== Paraquat dose series in primary human brain microvascular endothelial cells ==

Primary human brain microvascular endothelial cells were exposed to the herbicide paraquat at 1, 10 or 100 µM for 24 hours, or to water as a control. Paraquat undergoes redox cycling that generates reactive oxygen species, and mitochondrial complex I is a major site of this cycling. Whole-cell proteins were measured by data-independent acquisition mass spectrometry to see how the endothelial proteome responds as the dose rises.

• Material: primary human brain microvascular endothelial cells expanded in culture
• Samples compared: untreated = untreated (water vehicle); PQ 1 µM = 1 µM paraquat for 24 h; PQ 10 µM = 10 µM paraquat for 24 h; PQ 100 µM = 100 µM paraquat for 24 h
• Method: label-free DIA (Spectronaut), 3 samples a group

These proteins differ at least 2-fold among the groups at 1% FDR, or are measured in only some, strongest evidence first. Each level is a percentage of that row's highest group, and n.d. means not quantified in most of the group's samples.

• MBOAT2	untreated = 82, PQ 1 µM = 100, PQ 10 µM = 5, PQ 100 µM = 99
• TMA16	untreated = 100, PQ 1 µM = 99, PQ 10 µM = 95, PQ 100 µM = 28
• ACO1	untreated = 100, PQ 1 µM = 98, PQ 10 µM = 94, PQ 100 µM = 33
• HMGCS1	untreated = 100, PQ 1 µM = 94, PQ 10 µM = 65, PQ 100 µM = 25
• TTC38	untreated = 100, PQ 1 µM = 98, PQ 10 µM = 71, PQ 100 µM = 25
• CLU	untreated = 25, PQ 1 µM = 35, PQ 10 µM = 63, PQ 100 µM = 100
• FADS2	untreated = 100, PQ 1 µM = 94, PQ 10 µM = 66, PQ 100 µM = 27
• SLC38A7	untreated = 60, PQ 1 µM = 22, PQ 10 µM = 21, PQ 100 µM = 100
• AARSD1	untreated = 94, PQ 1 µM = 100, PQ 10 µM = 88, PQ 100 µM = 36
• AARS	untreated = 100, PQ 1 µM = 96, PQ 10 µM = 87, PQ 100 µM = 49
• CDH13	untreated = 33, PQ 1 µM = 33, PQ 10 µM = 51, PQ 100 µM = 100
• ALDH1A1	untreated = 33, PQ 1 µM = 36, PQ 10 µM = 46, PQ 100 µM = 100
• TARS2	untreated = 100, PQ 1 µM = 88, PQ 10 µM = 60, PQ 100 µM = 31
• ABLIM1	untreated = 39, PQ 1 µM = 39, PQ 10 µM = 79, PQ 100 µM = 100
• CYP51A1	untreated = 98, PQ 1 µM = 100, PQ 10 µM = 71, PQ 100 µM = 45
• FN1	untreated = 45, PQ 1 µM = 52, PQ 10 µM = 65, PQ 100 µM = 100
• MSMO1	untreated = 100, PQ 1 µM = 85, PQ 10 µM = 73, PQ 100 µM = 38
• LGALS9	untreated = 45, PQ 1 µM = 52, PQ 10 µM = 73, PQ 100 µM = 100
• DPP7	untreated = 46, PQ 1 µM = 54, PQ 10 µM = 84, PQ 100 µM = 100
• GAA	untreated = 43, PQ 1 µM = 50, PQ 10 µM = 70, PQ 100 µM = 100
• CTGF	untreated = 42, PQ 1 µM = 56, PQ 10 µM = 70, PQ 100 µM = 100
• PHLDB1	untreated = 89, PQ 1 µM = 100, PQ 10 µM = 90, PQ 100 µM = 43
• ADI1	untreated = 100, PQ 1 µM = 87, PQ 10 µM = 79, PQ 100 µM = 49
• GIPC1	untreated = 86, PQ 1 µM = 100, PQ 10 µM = 88, PQ 100 µM = 50
• TYMS	untreated = 100, PQ 1 µM = 97, PQ 10 µM = 97, PQ 100 µM = 47
• NDUFA7	untreated = 100, PQ 1 µM = 71, PQ 10 µM = 66, PQ 100 µM = 48

Sterol and lipid synthesis enzymes, including HMG-CoA synthase 1, lanosterol 14-alpha demethylase, methylsterol monooxygenase 1 and the desaturase FADS2, fall at the higher doses and are lowest at 100 µM, together with the complex I subunit NDUFA7. In the other direction, clusterin, fibronectin, CTGF, cadherin-13 and the lysosomal enzymes GAA and DPP7 peak at the highest dose, consistent with a stress and matrix response. MBOAT2 drops only at 10 µM while staying high at both neighbouring doses, so its pattern is likely noise rather than a dose effect.